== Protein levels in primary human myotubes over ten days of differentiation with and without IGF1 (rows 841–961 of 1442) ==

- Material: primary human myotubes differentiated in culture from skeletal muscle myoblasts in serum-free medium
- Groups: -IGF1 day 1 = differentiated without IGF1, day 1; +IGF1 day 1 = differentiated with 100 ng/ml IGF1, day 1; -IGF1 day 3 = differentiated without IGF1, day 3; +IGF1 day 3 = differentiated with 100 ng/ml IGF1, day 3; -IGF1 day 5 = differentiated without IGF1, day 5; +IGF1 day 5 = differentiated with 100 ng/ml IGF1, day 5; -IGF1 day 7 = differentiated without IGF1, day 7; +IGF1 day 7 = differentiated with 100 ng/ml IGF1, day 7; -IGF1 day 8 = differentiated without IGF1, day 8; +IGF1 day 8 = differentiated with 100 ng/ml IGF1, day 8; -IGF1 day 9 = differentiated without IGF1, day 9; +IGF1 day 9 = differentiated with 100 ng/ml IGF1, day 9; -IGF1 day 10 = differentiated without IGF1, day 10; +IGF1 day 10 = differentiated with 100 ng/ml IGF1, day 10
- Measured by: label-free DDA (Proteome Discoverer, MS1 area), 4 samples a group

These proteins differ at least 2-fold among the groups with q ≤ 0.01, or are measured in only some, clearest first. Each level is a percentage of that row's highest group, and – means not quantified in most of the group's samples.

gene_name	protein_name	-IGF1 day 1	+IGF1 day 1	-IGF1 day 3	+IGF1 day 3	-IGF1 day 5	+IGF1 day 5	-IGF1 day 7	+IGF1 day 7	-IGF1 day 8	+IGF1 day 8	-IGF1 day 9	+IGF1 day 9	-IGF1 day 10	+IGF1 day 10
UFM1	Ubiquitin-fold modifier 1	58	59	47	69	49	81	58	93	66	100	62	93	57	85
PRKACA	cAMP-dependent protein kinase catalytic subunit alpha	45	55	55	80	62	82	75	92	65	100	61	87	59	94
SENP3	Sentrin-specific protease 3	91	89	100	88	97	47	79	37	45	39	52	35	84	39
RAPH1	Ras-associated and pleckstrin homology domains-containing protein 1	57	63	47	54	46	60	71	75	76	97	73	85	71	100
UBA5	Ubiquitin-like modifier-activating enzyme 5	47	56	44	48	49	71	54	84	63	93	60	100	56	91
MT-ND4	NADH-ubiquinone oxidoreductase chain 4	70	67	77	77	81	94	58	94	47	100	47	95	47	89
SUN1	SUN domain-containing protein 1	49	49	65	57	84	57	81	62	90	67	90	72	100	73
STX2	Syntaxin-2	86	69	100	52	65	25	73	41	65	37	67	43	87	40
PXMP2	Peroxisomal membrane protein 2	100	94	88	72	78	51	59	45	60	48	64	46	70	55
MFSD10	Major facilitator superfamily domain-containing protein 10	93	79	100	72	68	51	66	46	82	46	84	44	92	46
TRIM16	Tripartite motif-containing protein 16	66	87	41	80	50	86	42	92	49	87	52	87	48	100
UCHL3	Ubiquitin carboxyl-terminal hydrolase isozyme L3	39	48	45	47	45	74	64	84	57	98	63	100	50	90
ECM1	Extracellular matrix protein 1	75	100	49	46	39	51	41	41	67	46	76	45	68	44
COPZ2	Coatomer subunit zeta-2	58	56	47	50	43	59	44	69	38	75	48	72	58	100
HINT3	Adenosine 5'-monophosphoramidase HINT3	29	26	25	32	23	67	41	75	41	100	48	77	42	75
ASNS	Asparagine synthetase [glutamine-hydrolyzing]	44	48	39	59	73	70	74	63	77	72	100	77	98	87
ARL6IP1	ADP-ribosylation factor-like protein 6-interacting protein 1	96	100	85	79	71	68	55	57	49	57	49	57	53	58
PTMS	Parathymosin	49	53	43	43	50	57	55	73	57	81	80	100	60	88
ATL2	Atlastin-2	47	41	49	66	69	91	76	100	79	94	70	92	58	84
TRAPPC2L	Trafficking protein particle complex subunit 2-like protein	47	60	46	78	71	100	74	83	58	82	72	80	71	77
TES	Testin	94	87	100	83	76	45	47	35	49	40	50	55	77	67
AIDA	Axin interactor, dorsalization-associated protein	100	82	93	56	78	46	67	42	62	48	64	46	67	50
NOL9	Polynucleotide 5'-hydroxyl-kinase NOL9	29	32	38	38	44	54	75	70	90	100	72	99	46	78
SF3B3	Splicing factor 3B subunit 3	49	51	60	73	72	92	84	99	78	100	72	93	63	89
RPA1	Replication protein A 70 kDa DNA-binding subunit	85	100	93	73	81	55	54	49	50	50	54	48	57	48
ASH2L	Set1/Ash2 histone methyltransferase complex subunit ASH2	93	89	100	66	58	53	56	40	46	29	62	51	62	35
TRMT10C	tRNA methyltransferase 10 homolog C	54	49	76	86	100	95	100	94	89	94	89	100	80	92
ZEB2	Zinc finger E-box-binding homeobox 2	44	47	50	76	73	81	91	77	94	75	100	71	98	69
RCC2	Protein RCC2	98	100	93	74	69	53	57	46	54	43	57	46	61	54
MCMBP	Mini-chromosome maintenance complex-binding protein	100	86	62	51	79	33	50	40	44	37	64	33	57	28
ADPGK	ADP-dependent glucokinase	90	89	100	80	62	69	43	43	48	36	55	41	49	43
PGAM1	Phosphoglycerate mutase 1	100	95	94	79	76	56	70	57	64	52	72	49	76	53
AHCYL1	S-adenosylhomocysteine hydrolase-like protein 1	100	93	73	61	56	54	48	45	48	49	54	54	51	56
SLC25A1	Tricarboxylate transport protein, mitochondrial	82	76	100	70	88	56	72	51	67	50	77	57	86	60
EXOSC8	Exosome complex component RRP43	100	94	88	73	69	56	59	41	60	45	72	27	77	44
FIP1L1	Pre-mRNA 3'-end-processing factor FIP1	100	95	96	81	95	70	83	49	72	46	63	44	85	48
KLC2	Kinesin light chain 2	45	52	46	70	67	81	90	100	91	82	81	84	71	74
CDIPT	CDP-diacylglycerol--inositol 3-phosphatidyltransferase	94	78	97	70	88	54	78	49	82	59	95	53	100	64
TRAM1	Translocating chain-associated membrane protein 1	100	98	70	73	63	57	53	56	48	54	54	55	61	59
FAS	Tumor necrosis factor receptor superfamily member 6	100	84	84	54	59	41	52	49	54	41	70	53	70	64
MARVELD1	MARVEL domain-containing protein 1	100	100	82	79	62	51	54	42	45	42	53	46	48	53
NAGA	Alpha-N-acetylgalactosaminidase	73	57	100	42	79	39	67	45	62	43	78	52	81	54
MTA2	Metastasis-associated protein MTA2	84	98	89	100	86	43	24	27	34	38	47	35	45	35
RAB12	Ras-related protein Rab-12	35	37	41	54	51	71	63	91	67	100	56	90	55	85
CRIP2	Cysteine-rich protein 2	57	47	72	63	90	85	100	98	91	96	98	94	89	86
SHFL	Shiftless antiviral inhibitor of ribosomal frameshifting protein	47	55	82	39	67	36	36	26	54	30	45	30	100	56
SNRNP40	U5 small nuclear ribonucleoprotein 40 kDa protein	86	86	100	76	78	65	69	48	70	58	67	50	70	54
ARFGEF1	Brefeldin A-inhibited guanine nucleotide-exchange protein 1	66	63	45	75	63	79	66	93	62	100	67	93	49	100
AGPAT5	1-acyl-sn-glycerol-3-phosphate acyltransferase epsilon	42	42	68	82	92	82	92	80	88	100	89	83	79	81
NAV1	Neuron navigator 1	91	100	77	56	58	45	40	33	47	28	49	34	41	33
SPATS2L	SPATS2-like protein	48	77	75	100	83	94	75	91	75	87	77	92	80	81
TXNDC9	Thioredoxin domain-containing protein 9	51	79	48	74	51	100	63	84	64	95	42	71	41	71
ERLIN1	Erlin-1	100	96	95	65	63	53	56	48	53	42	59	50	65	49
MME	Neprilysin	70	71	94	60	100	52	77	42	76	41	99	49	96	49
PAFAH1B3	Platelet-activating factor acetylhydrolase IB subunit alpha1	100	84	65	46	47	42	49	47	54	47	64	53	72	58
ANP32B	Acidic leucine-rich nuclear phosphoprotein 32 family member B	100	95	100	89	64	40	40	43	36	39	41	37	35	42
H3-3A	Histone H3.3	67	56	95	55	94	54	79	43	90	62	94	63	100	71
BCAN	Brevican core protein	78	82	71	100	72	84	45	81	34	70	30	70	36	64
NUP155	Nuclear pore complex protein Nup155	94	83	100	74	87	59	81	45	67	49	71	51	71	50
PXN	Paxillin	45	38	62	35	39	32	39	27	100	37	42	31	67	32
GCLM	Glutamate--cysteine ligase regulatory subunit	100	99	84	75	63	66	57	60	48	56	49	56	47	52
MAK16	Protein MAK16 homolog	73	92	87	95	100	85	72	27	77	27	61	30	81	29
DDX24	ATP-dependent RNA helicase DDX24	84	100	87	77	92	81	82	36	78	38	95	49	87	47
CTSB	Cathepsin B	85	56	100	38	64	36	53	33	44	39	56	38	40	38
CAND2	Cullin-associated NEDD8-dissociated protein 2	30	29	32	34	53	65	52	67	50	68	67	100	39	55
DAB2	Disabled homolog 2	58	61	46	47	57	66	85	74	100	79	88	73	96	79
SDF4	45 kDa calcium-binding protein	54	68	58	66	63	90	52	96	42	100	76	97	55	97
GDI1	Rab GDP dissociation inhibitor alpha	59	46	86	44	46	29	42	26	100	37	43	30	93	34
LARP4B	La-related protein 4B	41	46	40	50	46	71	61	93	65	93	55	100	53	74
WDR43	WD repeat-containing protein 43	55	68	94	100	88	68	72	51	96	55	74	36	76	52
UBE2G1	Ubiquitin-conjugating enzyme E2 G1	56	77	47	74	50	87	67	91	63	100	61	92	42	83
DLG1	Disks large homolog 1	93	87	100	72	82	58	70	54	76	51	73	47	81	53
SERPINB8	Serpin B8	100	90	75	59	56	42	49	44	44	39	44	39	42	38
PYCR1	Pyrroline-5-carboxylate reductase 1, mitochondrial	57	56	45	84	69	89	69	90	62	90	68	92	65	100
GALNT2	Polypeptide N-acetylgalactosaminyltransferase 2	83	100	64	86	58	78	47	86	49	75	54	77	59	77
NRAP	Nebulin-related-anchoring protein	44	47	35	36	39	61	43	93	49	93	38	100	57	91
NCDN	Neurochondrin	45	46	54	57	73	84	77	93	72	82	88	100	57	82
ACAA2	3-ketoacyl-CoA thiolase, mitochondrial	52	45	74	57	71	59	76	70	88	77	78	80	100	85
CTSD	Cathepsin D	69	61	66	55	63	80	55	91	50	100	53	97	51	86
EPN2	Epsin-2	93	75	100	24	86	40	29	50	29	18	79	44	76	38
PCIF1	mRNA (2'-O-methyladenosine-N(6)-)-methyltransferase	30	35	42	61	75	82	89	92	87	100	88	85	82	75
UBE2Q1	Ubiquitin-conjugating enzyme E2 Q1	80	100	80	88	67	69	65	61	30	45	66	56	55	42
CYP20A1	Cytochrome P450 20A1	100	100	88	70	74	55	48	49	45	51	56	53	69	56
DDX21	Nucleolar RNA helicase 2	56	71	65	100	84	66	78	55	70	52	68	47	79	46
NPC2	NPC intracellular cholesterol transporter 2	47	42	50	55	55	75	53	90	54	100	58	96	43	84
TPT1	Translationally-controlled tumor protein	46	51	47	57	44	80	65	89	58	100	64	91	47	85
GDF15	Growth/differentiation factor 15	24	26	28	26	51	28	46	30	59	42	67	36	100	37
ELAC2	Zinc phosphodiesterase ELAC protein 2	72	100	51	85	63	83	32	68	29	61	55	55	21	39
PPP1R9B	Neurabin-2	100	99	57	61	56	51	53	48	50	51	54	51	59	56
CALCOCO1	Calcium-binding and coiled-coil domain-containing protein 1	39	47	53	56	66	68	85	84	89	100	71	99	61	86
DDR2	Discoidin domain-containing receptor 2	58	32	60	31	42	35	65	36	93	42	100	15	82	45
LGALS3BP	Galectin-3-binding protein	100	79	91	64	83	64	45	65	53	77	70	100	78	98
SUMF2	Inactive C-alpha-formylglycine-generating enzyme 2	100	100	74	53	42	58	51	67	42	68	49	67	42	66
SRPRB	Signal recognition particle receptor subunit beta	57	62	47	78	61	84	67	98	68	100	74	94	70	95
SEMA3C	Semaphorin-3C	70	64	48	61	44	58	61	62	90	91	80	87	100	89
CRYL1	Lambda-crystallin homolog	92	86	100	68	85	49	75	41	62	47	84	56	77	54
KIF1B	Kinesin-like protein KIF1B	50	58	63	78	81	86	95	90	100	87	86	81	86	80
RRM1	Ribonucleoside-diphosphate reductase large subunit	81	100	37	53	39	55	37	53	34	43	34	53	32	55
ABHD12	Lysophosphatidylserine lipase ABHD12	100	95	71	66	60	51	49	48	47	44	55	43	44	44
RPS27A	Ubiquitin-ribosomal protein eS31 fusion protein	63	77	50	86	62	100	59	99	41	80	42	81	34	66
TMEM165	Putative divalent cation/proton antiporter TMEM165	49	56	50	83	67	100	90	93	92	90	82	77	84	80
UMPS	Uridine 5'-monophosphate synthase	66	64	48	60	61	86	87	91	100	94	85	95	77	87
CPSF2	Cleavage and polyadenylation specificity factor subunit 2	97	100	56	47	47	35	39	26	29	27	31	25	32	22
PTGR2	Prostaglandin reductase 2	44	43	52	48	55	79	81	94	83	100	80	94	74	90
PBK	Lymphokine-activated killer T-cell-originated protein kinase	89	100	61	72	78	60	77	44	61	44	69	42	67	38
KATNB1	Katanin p80 WD40 repeat-containing subunit B1	37	37	33	30	39	82	60	97	71	100	46	86	52	85
RAB43	Ras-related protein Rab-43	100	86	83	57	77	37	64	44	72	32	70	35	80	47
BORCS6	BLOC-1-related complex subunit 6	53	58	42	66	67	90	76	90	85	95	93	94	90	100
HGH1	Protein HGH1 homolog	21	71	17	75	48	89	77	87	64	84	54	99	87	100
SUN2	SUN domain-containing protein 2	48	43	75	64	76	77	84	87	80	90	87	100	79	93
BYSL	Bystin	87	100	83	96	69	57	53	43	54	49	62	37	63	57
PDCL	Phosducin-like protein	95	100	34	73	32	76	49	71	52	77	63	74	34	79
STAU2	Double-stranded RNA-binding protein Staufen homolog 2	53	49	47	69	67	97	81	100	73	93	63	87	58	80
SAP30BP	SAP30-binding protein	99	100	85	75	64	64	65	51	59	43	61	52	48	54
HTRA3	Serine protease HTRA3	75	72	100	60	62	39	70	42	79	40	68	42	65	40
SELENOH	Selenoprotein H	100	90	81	56	62	47	51	52	55	39	52	40	55	47
MRPS14	Small ribosomal subunit protein uS14m	60	48	54	63	54	87	52	100	46	80	45	92	46	82
PAK1	Serine/threonine-protein kinase PAK 1	85	94	82	93	67	100	74	95	67	93	63	85	48	77
OCRL	Inositol polyphosphate 5-phosphatase OCRL	55	64	46	73	82	84	91	81	100	71	83	79	86	60
ARHGEF12	Rho guanine nucleotide exchange factor 12	82	100	73	72	55	56	48	44	25	45	39	41	51	42
TRIP6	Thyroid receptor-interacting protein 6	89	100	71	70	57	56	57	48	54	43	55	52	60	61